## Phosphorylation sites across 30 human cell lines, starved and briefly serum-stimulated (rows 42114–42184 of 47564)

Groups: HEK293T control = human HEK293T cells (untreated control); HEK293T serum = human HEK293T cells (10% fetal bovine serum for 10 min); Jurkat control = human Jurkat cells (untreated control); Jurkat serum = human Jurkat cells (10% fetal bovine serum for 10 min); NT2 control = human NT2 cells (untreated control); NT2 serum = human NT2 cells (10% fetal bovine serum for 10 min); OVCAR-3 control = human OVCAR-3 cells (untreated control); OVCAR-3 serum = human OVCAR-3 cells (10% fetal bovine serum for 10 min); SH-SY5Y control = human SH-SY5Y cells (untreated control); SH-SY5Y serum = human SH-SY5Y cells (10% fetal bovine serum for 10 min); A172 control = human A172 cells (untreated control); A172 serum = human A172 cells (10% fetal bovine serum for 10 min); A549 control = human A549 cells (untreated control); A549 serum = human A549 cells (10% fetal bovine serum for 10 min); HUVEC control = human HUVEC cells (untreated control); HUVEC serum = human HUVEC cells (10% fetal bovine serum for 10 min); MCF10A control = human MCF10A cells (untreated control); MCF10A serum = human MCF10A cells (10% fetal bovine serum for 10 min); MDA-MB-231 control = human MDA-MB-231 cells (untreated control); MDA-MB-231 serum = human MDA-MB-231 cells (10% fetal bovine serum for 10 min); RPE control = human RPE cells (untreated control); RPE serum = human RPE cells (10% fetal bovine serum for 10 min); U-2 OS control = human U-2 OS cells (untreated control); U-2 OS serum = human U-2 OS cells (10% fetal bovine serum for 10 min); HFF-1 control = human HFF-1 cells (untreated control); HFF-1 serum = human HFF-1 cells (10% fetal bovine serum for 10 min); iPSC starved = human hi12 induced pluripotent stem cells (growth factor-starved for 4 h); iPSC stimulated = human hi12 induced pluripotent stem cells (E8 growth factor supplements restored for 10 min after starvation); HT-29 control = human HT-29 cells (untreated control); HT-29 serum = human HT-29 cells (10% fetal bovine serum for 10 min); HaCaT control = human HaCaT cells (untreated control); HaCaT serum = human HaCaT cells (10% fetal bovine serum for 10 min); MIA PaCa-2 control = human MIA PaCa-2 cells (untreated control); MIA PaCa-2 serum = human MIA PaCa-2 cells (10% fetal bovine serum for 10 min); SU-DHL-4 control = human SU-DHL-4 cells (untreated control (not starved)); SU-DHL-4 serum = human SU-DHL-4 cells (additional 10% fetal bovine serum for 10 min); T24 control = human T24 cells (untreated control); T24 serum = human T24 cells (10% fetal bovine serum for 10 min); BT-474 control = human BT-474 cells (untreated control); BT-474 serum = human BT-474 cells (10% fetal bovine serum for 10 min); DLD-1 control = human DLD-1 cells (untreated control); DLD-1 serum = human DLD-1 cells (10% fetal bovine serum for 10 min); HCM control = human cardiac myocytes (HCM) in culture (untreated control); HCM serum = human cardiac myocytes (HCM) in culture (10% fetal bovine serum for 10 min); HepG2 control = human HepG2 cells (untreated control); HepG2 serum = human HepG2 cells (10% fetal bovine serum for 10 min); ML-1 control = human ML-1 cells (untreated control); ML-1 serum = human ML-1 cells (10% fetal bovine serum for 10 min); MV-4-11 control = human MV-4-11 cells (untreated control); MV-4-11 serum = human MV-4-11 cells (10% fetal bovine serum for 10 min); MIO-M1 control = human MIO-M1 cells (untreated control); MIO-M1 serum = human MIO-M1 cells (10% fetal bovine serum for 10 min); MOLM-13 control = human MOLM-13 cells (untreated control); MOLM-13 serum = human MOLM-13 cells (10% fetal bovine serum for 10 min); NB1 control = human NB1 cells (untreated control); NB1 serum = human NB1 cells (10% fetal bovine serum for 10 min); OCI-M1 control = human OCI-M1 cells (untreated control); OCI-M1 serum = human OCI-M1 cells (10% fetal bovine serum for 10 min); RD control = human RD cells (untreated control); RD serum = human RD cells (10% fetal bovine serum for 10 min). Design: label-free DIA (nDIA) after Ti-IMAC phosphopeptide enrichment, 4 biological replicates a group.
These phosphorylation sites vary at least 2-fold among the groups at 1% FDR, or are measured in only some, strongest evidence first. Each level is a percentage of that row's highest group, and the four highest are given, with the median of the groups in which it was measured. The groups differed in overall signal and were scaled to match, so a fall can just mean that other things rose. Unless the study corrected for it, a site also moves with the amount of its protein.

* CSRP1 T16 [P21291]; MIO-M1 control (100), A549 control (65), MIO-M1 serum (63), MCF10A control (61), median of 10 (57)
* VARS1 S486 [P26640]; MOLM-13 serum (100), MOLM-13 control (91), DLD-1 control (87), DLD-1 serum (77), median of 12 (63)
* CARD10 S638 [Q9BWT7]; HCM serum (100), MDA-MB-231 control (92), A549 control (37), HFF-1 serum (36), median of 14 (17)
* RB1CC1 S1221 [Q8TDY2]; T24 serum (100), HaCaT control (27), HaCaT serum (12), T24 control (4)
* RPAP1 S1121 [Q9BWH6]; RD control (100), RD serum (84), NB1 control (82), MDA-MB-231 control (81), median of 26 (35)
* MIER1 S373 [Q8N108]; HEK293T control (100), HEK293T serum (96), A172 control (61), MV-4-11 control (50), median of 8 (22)
* RSBN1L S734 [Q6PCB5]; SU-DHL-4 control (100), Jurkat control (87), Jurkat serum (52), OCI-M1 control (48), median of 8 (46)
* LAMB1 S1666 [P07942]; T24 serum (100), NT2 control (38), T24 control (9), NT2 serum (6), median of 6 (6)
* PRICKLE3 S464 [O43900]; MIO-M1 serum (100), HEK293T serum (72), MV-4-11 control (65), MOLM-13 control (48), median of 14 (16)
* POLM S368 [Q9NP87]; ML-1 serum (100), ML-1 control (98), OCI-M1 control (65), U-2 OS control (54), median of 16 (27)
* YES1 Y446 [P07947]; HepG2 control (100), HepG2 serum (97), MCF10A control (87), iPSC stimulated (70), median of 14 (60)
* ANK3 S3575 [Q12955]; HCM control (100), HCM serum (25), OVCAR-3 control (13), OVCAR-3 serum (12)
* SHCBP1 S54 [Q8NEM2]; MIO-M1 serum (100), MIO-M1 control (93), A172 control (7), A172 serum (6)
* YTHDF3 S2 [Q7Z739]; BT-474 serum (100), OVCAR-3 control (100), OVCAR-3 serum (96), MDA-MB-231 control (94), median of 26 (58)
* ADGRB1 T1252 [O14514]; U-2 OS control (100), NB1 control (72), NB1 serum (65), U-2 OS serum (61), median of 10 (36)
* EXOC4 T330 [Q96A65]; MDA-MB-231 control (100), HepG2 control (56), MDA-MB-231 serum (12), HepG2 serum (5)
* CEP170 T1023 [Q5SW79]; U-2 OS serum (100), OCI-M1 control (42), OCI-M1 serum (23), MDA-MB-231 serum (23), median of 6 (23)
* MAP4 T76 [P27816]; DLD-1 control (100), DLD-1 serum (84), T24 control (61), RD control (49), median of 6 (49)
* IQSEC2 S1161 [Q5JU85]; RD control (100), MDA-MB-231 serum (89), RD serum (87), ML-1 serum (69), median of 8 (36)
* ANAPC1 S1728 [Q9H1A4]; HEK293T control (100), HEK293T serum (98), iPSC stimulated (29), iPSC starved (6)
* SNAP29 S114 [O95721]; Jurkat serum (100), OCI-M1 control (64), OVCAR-3 serum (59), OCI-M1 serum (31), median of 10 (21)
* ANKS6 S704 [Q68DC2]; NT2 serum (100), NT2 control (73), HEK293T serum (48), ML-1 serum (47), median of 14 (34)
* KSR2 T272 and/or T276 [Q6VAB6]; ML-1 control (100), DLD-1 control (29), ML-1 serum (16), DLD-1 serum (11)
* GPATCH1 T402 [Q9BRR8]; NB1 control (100), HepG2 control (80), A549 serum (70), HT-29 control (61), median of 16 (47)
* TNS1 T1624 [Q9HBL0]; HepG2 serum (100), HepG2 control (6)
* DCLRE1B S379 [Q9H816]; NT2 serum (100), NT2 control (79), HEK293T serum (77), U-2 OS control (63), median of 8 (56)
* DIDO1 S1285 [Q9BTC0]; A549 serum (100), HEK293T control (89), HEK293T serum (63), A549 control (8)
* SHPRH Y54 [Q149N8]; iPSC stimulated (100), iPSC starved (28), NT2 serum (20), NT2 control (5)
* SPI1 S146 [P17947]; MOLM-13 serum (100), MOLM-13 control (96), MV-4-11 serum (58), MV-4-11 control (54), median of 8 (35)
* OLFML2B S258 [Q68BL8]; HCM control (100), HCM serum (72), RD serum (15), RD control (15)
* MCM7 S339 [P33993]; MOLM-13 serum (100), MOLM-13 control (41), OCI-M1 control (7), OCI-M1 serum (6)
* HAND2 S114 [P61296]; SH-SY5Y control (100), SH-SY5Y serum (95), NB1 serum (28), NB1 control (26)
* GIT1 Y321 [Q9Y2X7]; HaCaT serum (100), MIA PaCa-2 control (18), HaCaT control (10), MIA PaCa-2 serum (8), median of 6 (8)
* LYST S2245 [Q99698]; HaCaT control (100), OVCAR-3 serum (90), OVCAR-3 control (42), HaCaT serum (10)
* AP4E1 S736 [Q9UPM8]; MDA-MB-231 serum (100), MDA-MB-231 control (93), iPSC stimulated (62), iPSC starved (4)
* GPR137B S334 [O60478]; HCM serum (100), HCM control (86), A172 serum (69), A172 control (63), median of 16 (20)
* FADD S197 [Q13158]; T24 serum (100), T24 control (5)
* BRD1 S18 [O95696]; Jurkat control (100), Jurkat serum (81), NT2 control (31), SU-DHL-4 control (30), median of 12 (26)
* NIBAN1 S611 [Q9BZQ8]; MDA-MB-231 serum (100), MDA-MB-231 control (52), HaCaT control (29), HaCaT serum (12)
* IFI16 S110 [Q16666]; MCF10A serum (100), HaCaT serum (91), MCF10A control (89), HaCaT control (87), median of 6 (87)
* ULK1 T334 [O75385]; NB1 serum (100), MV-4-11 control (33), NT2 control (32), MV-4-11 serum (27), median of 8 (24)
* MAPK8IP2 S305 [Q13387]; SH-SY5Y control (100), SH-SY5Y serum (8)
* BAIAP2L1 T334 [Q9UHR4]; ML-1 control (100), ML-1 serum (95), MCF10A serum (35), MCF10A control (32), median of 6 (32)
* MYH10 S1405 [P35580]; RPE serum (100), RPE control (45), SU-DHL-4 serum (13), SU-DHL-4 control (4)
* SOX11 S7 [P35716]; SH-SY5Y control (100), SH-SY5Y serum (75), iPSC starved (21), iPSC stimulated (19)
* ALDH5A1 S304 [P51649]; SU-DHL-4 control (100), SU-DHL-4 serum (87), HepG2 serum (16), HepG2 control (14)
* LAMC2 S999 [Q13753]; MIA PaCa-2 control (100), MIA PaCa-2 serum (94), MCF10A control (11), MCF10A serum (8)
* ARMCX4 S1892 [Q5H9R4]; iPSC stimulated (100), iPSC starved (57), NB1 control (10), NB1 serum (9)
* DCK T19 [P27707]; RD control (100), RD serum (48), A549 control (22), A549 serum (6)
* ARPP21 S410 [Q9UBL0]; Jurkat control (100), Jurkat serum (67), RD control (39), RD serum (30), median of 6 (30)
* GAB2 S625 [Q9UQC2]; OCI-M1 serum (100), OCI-M1 control (98), SH-SY5Y serum (58), SH-SY5Y control (22)
* PDLIM5 T396 [Q96HC4]; RPE control (100), HT-29 control (78), MIO-M1 control (45), HT-29 serum (44), median of 6 (44)
* EPN2 S511 [O95208]; Jurkat serum (100), MIO-M1 control (97), Jurkat control (67), NT2 control (65), median of 6 (65)
* TAF1B T53 [Q53T94]; SH-SY5Y serum (100), RD control (95), SH-SY5Y control (88), RD serum (81), median of 12 (58)
* C17orf75 S4 [Q9HAS0]; HEK293T control (100), A549 serum (61), HEK293T serum (59), A549 control (6)
* CCDC28A S256 [Q8IWP9]; HEK293T serum (100), HEK293T control (74), MOLM-13 control (57), SH-SY5Y serum (36), median of 14 (25)
* COPB2 S432 [P35606]; RPE serum (100), BT-474 control (55), RPE control (54), OCI-M1 control (34), median of 18 (23)
* TBC1D2 S207 [Q9BYX2]; HFF-1 control (100), HFF-1 serum (63), T24 control (56), T24 serum (51), median of 6 (51)
* MKI67 T2352 [P46013]; HaCaT control (100), MIA PaCa-2 serum (74), MIA PaCa-2 control (74), MOLM-13 control (50), median of 14 (26)
* AMBRA1 T237 [Q9C0C7]; DLD-1 serum (100), iPSC starved (37), NT2 serum (31), iPSC stimulated (14), median of 6 (14)
* CTNND1 Y248 [O60716]; RPE serum (100), RPE control (14), OCI-M1 control (11), OCI-M1 serum (3)
* SASH1 T103 [O94885]; OVCAR-3 control (100), OVCAR-3 serum (7)
* OCIAD1 T198 [Q9NX40]; OCI-M1 serum (100), OCI-M1 control (71), Jurkat control (18), MOLM-13 control (15), median of 6 (15)
* RO60 S4 [P10155]; HFF-1 control (100), RPE control (79), RPE serum (51), HUVEC control (48), median of 8 (32)
* NSRP1 S248 [Q9H0G5]; Jurkat control (100), OVCAR-3 serum (61), MIA PaCa-2 control (34), OVCAR-3 control (24), median of 10 (17)
* YWHAZ S145 [P63104]; MDA-MB-231 serum (100), MDA-MB-231 control (70), MIA PaCa-2 serum (11), MIA PaCa-2 control (11)
* USP36 S679 [Q9P275]; MCF10A serum (100), T24 serum (53), HFF-1 control (50), HFF-1 serum (42), median of 6 (42)
* NONO S212 [Q15233]; SU-DHL-4 control (100), SU-DHL-4 serum (89), Jurkat serum (75), OCI-M1 serum (60), median of 14 (30)
* PRPF8 S2094 [Q6P2Q9]; HepG2 serum (100), HepG2 control (5)
* WASHC2A S1132 [Q641Q2]; MDA-MB-231 serum (100), ML-1 serum (92), MIA PaCa-2 control (73), RD control (70), median of 32 (25)
* MBD5 T126 [Q9P267]; MIA PaCa-2 serum (100), OCI-M1 control (40), MIA PaCa-2 control (7), OCI-M1 serum (6)